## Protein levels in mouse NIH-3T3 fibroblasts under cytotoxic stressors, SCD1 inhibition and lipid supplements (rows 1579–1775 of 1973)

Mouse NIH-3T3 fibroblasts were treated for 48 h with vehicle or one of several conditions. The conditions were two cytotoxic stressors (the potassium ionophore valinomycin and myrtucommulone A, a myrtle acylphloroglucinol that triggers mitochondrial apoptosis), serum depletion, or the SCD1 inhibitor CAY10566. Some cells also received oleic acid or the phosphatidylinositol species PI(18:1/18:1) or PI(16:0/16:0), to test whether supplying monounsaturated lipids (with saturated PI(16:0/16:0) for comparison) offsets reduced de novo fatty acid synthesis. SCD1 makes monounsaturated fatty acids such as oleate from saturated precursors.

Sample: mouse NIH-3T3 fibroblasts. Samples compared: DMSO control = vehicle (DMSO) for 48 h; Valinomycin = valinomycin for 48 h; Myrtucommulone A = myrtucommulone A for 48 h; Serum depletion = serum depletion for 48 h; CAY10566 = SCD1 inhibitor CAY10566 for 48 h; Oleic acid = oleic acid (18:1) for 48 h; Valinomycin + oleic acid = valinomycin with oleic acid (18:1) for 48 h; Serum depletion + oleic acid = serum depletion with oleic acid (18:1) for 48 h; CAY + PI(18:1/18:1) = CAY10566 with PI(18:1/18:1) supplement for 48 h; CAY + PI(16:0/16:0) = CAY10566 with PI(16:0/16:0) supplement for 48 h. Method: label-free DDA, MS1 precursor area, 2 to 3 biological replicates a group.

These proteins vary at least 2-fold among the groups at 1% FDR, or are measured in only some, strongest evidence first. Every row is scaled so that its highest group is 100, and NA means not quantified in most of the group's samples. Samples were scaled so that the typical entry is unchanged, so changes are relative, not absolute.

gene_name	name	DMSO control	Valinomycin	Myrtucommulone A	Serum depletion	CAY10566	Oleic acid	Valinomycin + oleic acid	Serum depletion + oleic acid	CAY + PI(18:1/18:1)	CAY + PI(16:0/16:0)
Endod1	Endonuclease domain-containing 1 protein	25	40	50	77	37	32	NA	49	100	69
Mrps9	Small ribosomal subunit protein uS9m	NA	NA	NA	24	NA	59	NA	100	NA	70
Lamtor1	Ragulator complex protein LAMTOR1	87	57	48	92	65	49	78	100	74	52
Naa25	N-alpha-acetyltransferase 25, NatB auxiliary subunit	43	69	46	25	49	56	72	100	81	62
Dock7	Dedicator of cytokinesis protein 7	NA	NA	NA	44	NA	NA	NA	100	76	26
Havcr2	Hepatitis A virus cellular receptor 2 homolog	NA	NA	NA	28	NA	NA	100	NA	NA	NA
Ruvbl2	RuvB-like 2	59	87	96	71	46	71	66	62	75	100
Nqo1	NAD(P)H dehydrogenase [quinone] 1	66	38	66	100	57	77	36	50	68	73
Usp8	Ubiquitin carboxyl-terminal hydrolase 8	43	35	62	71	NA	100	NA	59	35	NA
Abcf1	ATP-binding cassette sub-family F member 1	49	61	48	56	88	100	60	53	80	78
Patl1	Protein PAT1 homolog 1	35	43	39	74	75	41	NA	100	50	39
Tsc22d1	TSC22 domain family protein 1	69	84	63	44	73	81	100	52	70	72
Atp2a2	Sarcoplasmic/endoplasmic reticulum calcium ATPase 2	30	44	100	31	26	33	50	31	30	47
Babam1	BRISC and BRCA1-A complex member 1	87	NA	NA	100	NA	67	NA	NA	27	87
Isg20l2	Interferon-stimulated 20 kDa exonuclease-like 2	100	36	NA	30	NA	62	NA	83	49	38
Wdr74	WD repeat-containing protein 74	45	53	78	37	66	52	69	42	86	100
Rlim	E3 ubiquitin-protein ligase RLIM	22	NA	NA	21	NA	100	NA	20	NA	41
Rac1	Ras-related C3 botulinum toxin substrate 1	73	57	85	43	45	73	100	67	59	78
Cstf2	Cleavage stimulation factor subunit 2	47	67	100	45	77	63	88	48	61	38
Pafah1b2	Platelet-activating factor acetylhydrolase IB subunit alpha2	76	100	96	87	86	83	57	87	74	37
Ccdc9	Coiled-coil domain-containing protein 9	NA	NA	100	29	57	NA	NA	NA	NA	NA
Rab11fip5	Rab11 family-interacting protein 5	20	32	100	76	43	60	48	58	32	90
Lsm1	U6 snRNA-associated Sm-like protein LSm1	NA	NA	NA	31	100	NA	NA	NA	32	NA
Lgals1	Galectin-1	24	51	69	44	42	36	100	48	36	30
Atad1	Outer mitochondrial transmembrane helix translocase	100	99	50	96	54	39	72	58	78	100
Nop56	Nucleolar protein 56	65	100	84	67	74	45	67	72	73	68
Aimp1	Aminoacyl tRNA synthase complex-interacting multifunctional protein 1	89	86	70	84	78	43	100	81	78	72
Nup58	Nucleoporin p58/p45	NA	NA	NA	24	NA	NA	NA	100	NA	71
Armc6	Armadillo repeat-containing protein 6	100	73	73	63	82	54	44	87	93	76
Ipo5	Importin-5	74	78	83	44	98	55	100	64	83	83
Tnpo3	Transportin-3	100	NA	NA	69	85	NA	NA	78	89	36
Nubp2	Cytosolic Fe-S cluster assembly factor NUBP2	63	47	63	47	82	54	NA	72	100	45
Rplp2	Large ribosomal subunit protein P2	47	75	73	44	72	58	100	54	38	64
Nudcd1	NudC domain-containing protein 1	100	NA	NA	67	NA	NA	96	32	NA	47
Ap2m1	AP-2 complex subunit mu	69	76	54	100	35	99	37	78	74	74
Rbm8a	RNA-binding protein 8A	74	97	100	78	63	90	95	37	53	86
Dock8	Dedicator of cytokinesis protein 8	53	33	45	54	53	66	38	100	52	48
Eif3i	Eukaryotic translation initiation factor 3 subunit I	86	79	79	97	96	57	87	73	49	100
Pcyt1a	Choline-phosphate cytidylyltransferase A	NA	38	34	NA	52	45	47	100	45	26
Seh1l	Nucleoporin SEH1	95	81	32	85	86	94	NA	100	84	40
Fads1	Acyl-CoA (8-3)-desaturase	100	NA	NA	87	NA	NA	NA	NA	27	NA
Ube2m	NEDD8-conjugating enzyme Ubc12	64	52	44	48	NA	75	100	65	58	64
Eef1b	Elongation factor 1-beta	52	90	77	45	83	76	100	48	61	64
Ccar2	Cell cycle and apoptosis regulator protein 2	45	NA	61	NA	100	58	NA	93	85	45
Cand2	Cullin-associated NEDD8-dissociated protein 2	NA	33	49	87	54	28	NA	100	NA	73
Stx7	Syntaxin-7	55	79	68	52	65	48	100	64	31	NA
Zc3h18	Zinc finger CCCH domain-containing protein 18	69	56	65	78	100	100	41	70	62	83
Snx1	Sorting nexin-1	80	65	100	90	52	56	54	77	35	64
Pigk	GPI-anchor transamidase	51	51	100	52	26	55	NA	47	56	45
Alkbh3	Alpha-ketoglutarate-dependent dioxygenase alkB homolog 3	NA	83	NA	33	28	100	NA	47	NA	41
Bcat2	Branched-chain-amino-acid aminotransferase, mitochondrial	32	NA	NA	31	NA	NA	NA	100	31	NA
Trmt2a	tRNA (uracil-5-)-methyltransferase homolog A	75	NA	NA	NA	100	NA	NA	NA	70	33
Tpm2	Tropomyosin beta chain	56	37	NA	41	69	73	100	50	36	54
Kif2a	Kinesin-like protein KIF2A	45	100	NA	79	50	NA	NA	69	41	70
Plcd1	1-phosphatidylinositol 4,5-bisphosphate phosphodiesterase delta-1	28	35	NA	41	100	NA	NA	53	46	34
Snrpa1	U2 small nuclear ribonucleoprotein A'	76	45	44	65	100	73	71	87	73	95
Gtf2f1	General transcription factor IIF subunit 1	99	56	100	72	53	41	51	NA	43	46
Twsg1	Twisted gastrulation protein homolog 1	58	72	NA	60	NA	100	93	71	45	37
Pkd2	Polycystin-2	NA	NA	100	46	67	NA	NA	34	NA	NA
Erlin1	Erlin-1	43	47	38	96	35	100	NA	43	38	NA
Vma22	Vacuolar ATPase assembly protein VMA22	100	58	51	61	52	58	64	39	44	40
Tjp2	Tight junction protein 2	53	65	92	39	100	23	61	22	61	60
Hnrnph2	Heterogeneous nuclear ribonucleoprotein H2	64	66	92	69	56	44	51	71	100	93
Rps6ka5	Ribosomal protein S6 kinase alpha-5	100	43	NA	74	NA	NA	NA	55	27	54
Rnf114	E3 ubiquitin-protein ligase RNF114	36	36	NA	35	51	35	100	32	NA	22
Rps24	Small ribosomal subunit protein eS24	81	100	77	54	63	54	78	45	65	62
Snrpd2	Small nuclear ribonucleoprotein Sm D2	69	98	73	57	48	77	100	60	51	54
Fam50a	Protein FAM50A	80	100	62	63	77	28	62	39	38	70
Alg2	Alpha-1,3/1,6-mannosyltransferase ALG2	100	NA	NA	NA	NA	NA	NA	80	32	NA
Nfix	Nuclear factor 1 X-type	81	NA	NA	51	42	100	39	61	47	81
Dr1	Protein Dr1	100	41	NA	37	51	NA	51	NA	32	30
Atp5mf	ATP synthase F(0) complex subunit f, mitochondrial	100	46	53	97	88	77	46	90	89	66
Hgh1	Protein HGH1 homolog	NA	100	NA	30	NA	NA	NA	NA	NA	67
Anln	Anillin	96	31	NA	52	100	56	NA	NA	40	74
Capza2	F-actin-capping protein subunit alpha-2	46	47	100	46	25	30	92	33	26	51
Mapk1	Mitogen-activated protein kinase 1	98	98	93	70	44	71	78	84	100	66
Serbp1	SERPINE1 mRNA-binding protein 1	66	95	79	52	100	88	80	46	71	79
Ctnna1	Catenin alpha-1	51	49	100	49	35	39	49	73	35	46
Camk2d	Calcium/calmodulin-dependent protein kinase type II subunit delta	50	70	100	63	57	75	46	82	83	76
Rbm34	RNA-binding protein 34	NA	100	83	24	85	NA	NA	NA	NA	68
Pigt	GPI-anchor transamidase component PIGT	NA	52	100	25	41	43	NA	24	47	37
Btf3l4	Transcription factor BTF3 homolog 4	55	46	35	100	32	88	48	90	50	60
Rab2a	Ras-related protein Rab-2A	50	35	84	62	49	60	100	75	48	71
Osbpl9	Oxysterol-binding protein-related protein 9	69	76	NA	63	68	32	82	100	82	75
Uqcrfs1	Cytochrome b-c1 complex subunit Rieske, mitochondrial	67	NA	30	100	36	48	NA	61	66	36
Sgta	Small glutamine-rich tetratricopeptide repeat-containing protein alpha	68	100	38	65	47	46	82	64	72	90
Ctbp2	C-terminal-binding protein 2	NA	NA	100	29	NA	NA	51	NA	42	87
Tacc2	Transforming acidic coiled-coil-containing protein 2	50	52	100	68	56	32	37	30	40	68
Minpp1	Multiple inositol polyphosphate phosphatase 1	100	NA	NA	56	NA	NA	NA	34	59	41
Akap9	A-kinase anchor protein 9	69	47	66	74	76	100	70	92	73	61
Dhx9	ATP-dependent RNA helicase A	93	59	63	100	71	70	46	57	83	63
Lpp	Lipoma-preferred partner homolog	48	51	42	54	68	100	76	47	56	40
Emc6	ER membrane protein complex subunit 6	24	100	NA	66	NA	57	72	85	53	NA
Dync1h1	Cytoplasmic dynein 1 heavy chain 1	59	67	100	64	63	49	57	67	73	62
Rbm22	Pre-mRNA-splicing factor RBM22	62	37	98	67	100	81	29	66	61	39
Rrp15	RRP15-like protein	NA	100	NA	24	NA	NA	NA	NA	NA	31
Qars1	Glutamine--tRNA ligase	56	80	58	81	63	47	77	94	100	72
Fdxr	NADPH:adrenodoxin oxidoreductase, mitochondrial	37	NA	NA	88	56	NA	NA	100	78	NA
Vti1b	Vesicle transport through interaction with t-SNAREs homolog 1B	100	79	NA	38	60	NA	76	44	51	53
Iars1	Isoleucine--tRNA ligase, cytoplasmic	66	100	84	71	63	38	66	56	77	93
Eef2k	Eukaryotic elongation factor 2 kinase	43	NA	NA	85	39	NA	37	71	100	85
Cwc15	Spliceosome-associated protein CWC15 homolog	59	57	77	38	72	100	83	72	70	95
Fmr1	Fragile X messenger ribonucleoprotein 1	49	88	48	79	33	50	57	37	28	100
Carhsp1	Calcium-regulated heat stable protein 1	54	98	55	57	71	35	100	77	46	49
Supt5h	Transcription elongation factor SPT5	66	NA	100	95	37	NA	NA	41	43	60
Tagln2	Transgelin-2	67	79	74	49	80	87	100	57	66	59
Mta1	Metastasis-associated protein MTA1	100	31	NA	75	56	86	54	61	82	52
Gdi1	Rab GDP dissociation inhibitor alpha	100	64	86	97	34	85	62	96	89	97
Dnph1	5-hydroxymethyl-dUMP N-hydrolase	NA	NA	NA	NA	NA	46	NA	100	36	NA
Nelfa	Negative elongation factor A	45	NA	41	59	98	100	NA	65	84	36
Mdp1	Magnesium-dependent phosphatase 1	NA	NA	NA	39	52	100	NA	74	NA	37
Gid8	Glucose-induced degradation protein 8 homolog	NA	NA	NA	29	NA	NA	NA	100	NA	NA
Psmb4	Proteasome subunit beta type-4	72	69	57	71	84	47	42	84	100	80
Rps21	Small ribosomal subunit protein eS21	55	86	90	44	70	61	100	44	57	63
Tsr1	Pre-rRNA-processing protein TSR1 homolog	99	85	81	52	82	44	57	44	100	73
Pafah1b3	Platelet-activating factor acetylhydrolase IB subunit alpha1	79	80	100	82	58	96	38	77	64	65
Ewsr1	RNA-binding protein EWS	50	50	41	64	100	44	39	38	46	34
Rps6	Small ribosomal subunit protein eS6	71	80	73	48	79	72	100	53	70	66
Abcb1b	ATP-dependent translocase ABCB1	48	32	100	80	63	40	94	47	59	54
Ube2n	Ubiquitin-conjugating enzyme E2 N	68	69	49	38	74	85	100	73	70	62
Pfdn2	Prefoldin subunit 2	69	83	87	69	100	90	81	66	45	43
Sgpl1	Sphingosine-1-phosphate lyase 1	47	58	98	68	57	40	63	100	58	41
Ahcyl1	S-adenosylhomocysteine hydrolase-like protein 1	49	38	71	40	42	100	98	61	91	58
Thoc3	THO complex subunit 3	31	NA	NA	100	73	NA	37	60	NA	36
Dab2	Disabled homolog 2	76	49	48	64	82	100	56	57	62	74
Cav2	Caveolin-2	74	44	NA	95	NA	NA	NA	100	69	44
Dhps	Deoxyhypusine synthase	85	NA	NA	58	35	NA	NA	NA	NA	100
Cycs	Cytochrome c, somatic	59	NA	NA	NA	76	82	NA	36	100	79
Mrpl15	Large ribosomal subunit protein uL15m	100	NA	NA	90	55	NA	NA	53	47	40
Micall2	MICAL-like protein 2	NA	NA	NA	70	NA	NA	NA	29	100	NA
Acbd3	Golgi resident protein GCP60	100	NA	NA	33	NA	NA	NA	94	77	NA
Dctn6	Dynactin subunit 6	40	NA	NA	NA	NA	100	41	NA	NA	NA
Lasp1	LIM and SH3 domain protein 1	63	77	86	77	60	84	100	76	42	53
Pdcd6	Programmed cell death protein 6	38	46	49	66	68	42	45	100	72	71
Bclaf1	Bcl-2-associated transcription factor 1	44	97	100	68	70	64	77	70	64	66
RO60	RNA-binding protein Ro60	40	100	75	94	38	29	NA	39	51	NA
Ankrd17	Ankyrin repeat domain-containing protein 17	62	100	31	59	48	67	51	45	64	58
Ccdc124	Coiled-coil domain-containing protein 124	64	50	47	59	90	100	43	59	56	58
Rpl37a	Large ribosomal subunit protein eL43	97	63	57	64	67	47	93	43	60	100
Ckap2	Cytoskeleton-associated protein 2	NA	NA	NA	29	56	NA	100	NA	NA	NA
Akap1	A-kinase anchor protein 1, mitochondrial	51	87	97	39	68	58	100	46	61	58
Tbca	Tubulin-specific chaperone A	49	79	40	53	50	72	100	38	54	51
Iscu	Iron-sulfur cluster assembly enzyme ISCU	NA	48	30	44	NA	NA	64	100	83	98
Cdk4	Cyclin-dependent kinase 4	NA	NA	NA	66	45	100	45	27	NA	29
Parp1	Poly [ADP-ribose] polymerase 1	85	70	45	46	100	56	NA	74	82	73
Nup62	Nuclear pore glycoprotein p62	91	99	43	42	49	62	50	100	89	86
Rad50	DNA repair protein RAD50	100	33	NA	75	69	67	NA	51	69	66
Pygb	Glycogen phosphorylase, brain form	68	NA	27	65	91	62	27	100	76	98
Cnot9	CCR4-NOT transcription complex subunit 9	NA	33	83	57	61	45	NA	100	62	74
Nhp2	H/ACA ribonucleoprotein complex subunit 2	NA	47	100	30	NA	NA	NA	NA	NA	63
Mif	Macrophage migration inhibitory factor	42	79	100	50	51	44	79	62	54	42
Hsdl2	Hydroxysteroid dehydrogenase-like protein 2	67	43	40	60	48	93	48	100	46	41
Rbbp5	Retinoblastoma-binding protein 5	45	45	NA	65	62	100	46	60	94	50
Tubg1	Tubulin gamma-1 chain	100	55	49	48	47	44	47	63	82	70
Necap1	Adaptin ear-binding coat-associated protein 1	29	49	NA	40	100	48	48	30	39	50
Mrpl11	Large ribosomal subunit protein uL11m	100	NA	NA	79	55	63	NA	49	92	42
Denr	Density-regulated protein	64	55	45	54	63	41	100	49	46	64
Sh3pxd2b	SH3 and PX domain-containing protein 2B	99	NA	NA	69	NA	90	NA	85	100	39
Eif4g2	Eukaryotic translation initiation factor 4 gamma 2	73	94	93	65	46	82	91	62	100	83
Lancl1	Glutathione S-transferase LANCL1	92	NA	NA	NA	NA	100	NA	77	37	81
Fus	RNA-binding protein FUS	39	68	60	50	100	46	85	57	56	57
Gar1	H/ACA ribonucleoprotein complex subunit 1	59	76	79	53	58	74	100	44	50	65
Ascc2	Activating signal cointegrator 1 complex subunit 2	100	75	51	64	53	43	NA	45	31	85
Cd2bp2	CD2 antigen cytoplasmic tail-binding protein 2	63	55	71	64	34	NA	100	44	95	84
Scfd1	Sec1 family domain-containing protein 1	100	32	58	95	26	NA	89	94	93	75
Srsf5	Serine/arginine-rich splicing factor 5	67	66	100	88	93	90	53	62	65	41
Srsf3	Serine/arginine-rich splicing factor 3	38	65	93	31	68	60	100	37	55	62
Tm9sf3	Transmembrane 9 superfamily member 3	28	100	NA	56	43	NA	85	69	30	NA
Por	NADPH--cytochrome P450 reductase	62	50	63	100	63	72	64	85	87	49
Gclc	Glutamate--cysteine ligase catalytic subunit	42	54	100	58	38	33	76	48	38	62
Dynlrb1	Dynein light chain roadblock-type 1	68	100	45	75	98	97	98	76	88	84
Tgm2	Protein-glutamine gamma-glutamyltransferase 2	43	54	67	51	62	48	46	53	100	92
Cyb5a	Cytochrome b5	82	NA	NA	83	50	100	45	96	90	74
Cluh	Clustered mitochondria protein homolog	100	95	57	90	78	36	38	63	77	91
Snrpa	U1 small nuclear ribonucleoprotein A	63	78	100	66	57	59	60	74	43	66
Rpl18a	Large ribosomal subunit protein eL20	37	59	76	71	61	38	81	100	69	71
Basp1	Brain acid soluble protein 1	51	100	88	69	46	44	84	40	34	70
Nae1	NEDD8-activating enzyme E1 regulatory subunit	38	36	68	43	45	NA	NA	65	100	NA
Uqcrc1	Cytochrome b-c1 complex subunit 1, mitochondrial	76	41	47	88	70	75	40	100	70	96
Specc1l	Cytospin-A	48	100	NA	40	NA	92	40	43	92	50
Mdc1	Mediator of DNA damage checkpoint protein 1	74	NA	NA	87	87	40	NA	NA	100	62
Acsl5	Long-chain-fatty-acid--CoA ligase 5	33	87	100	41	NA	NA	NA	NA	NA	50
Ostf1	Osteoclast-stimulating factor 1	68	75	100	73	86	69	41	56	77	59
Ap3s1	AP-3 complex subunit sigma-1	66	43	61	54	51	100	55	72	61	33
Anp32e	Acidic leucine-rich nuclear phosphoprotein 32 family member E	82	63	47	99	100	89	74	84	56	75
Cops3	COP9 signalosome complex subunit 3	65	62	42	78	73	59	66	95	100	45
Ppil1	Peptidyl-prolyl cis-trans isomerase-like 1	50	42	44	39	33	100	68	48	71	33
Mocs3	Adenylyltransferase and sulfurtransferase MOCS3	75	78	99	56	100	81	81	30	69	78
Rdx	Radixin	56	45	100	76	51	43	49	83	86	72
Vps37b	Vacuolar protein sorting-associated protein 37B	57	97	49	47	100	74	54	44	44	83
Mrps22	Small ribosomal subunit protein mS22	80	NA	NA	83	100	50	NA	71	60	91
Tomm40	Mitochondrial import receptor subunit TOM40 homolog	94	58	77	100	46	56	86	85	81	82
Pih1d1	PIH1 domain-containing protein 1	37	NA	NA	NA	100	NA	NA	NA	NA	48
Sh3bgrl	Adapter Sh3bgrl	49	100	34	85	37	31	36	43	50	46
Pdlim7	PDZ and LIM domain protein 7	55	82	79	61	56	39	100	65	82	78
Cdv3	Protein CDV3	47	79	82	45	64	64	100	47	53	60
Dhrs9	Dehydrogenase/reductase SDR family member 9	61	84	100	54	95	67	87	49	83	56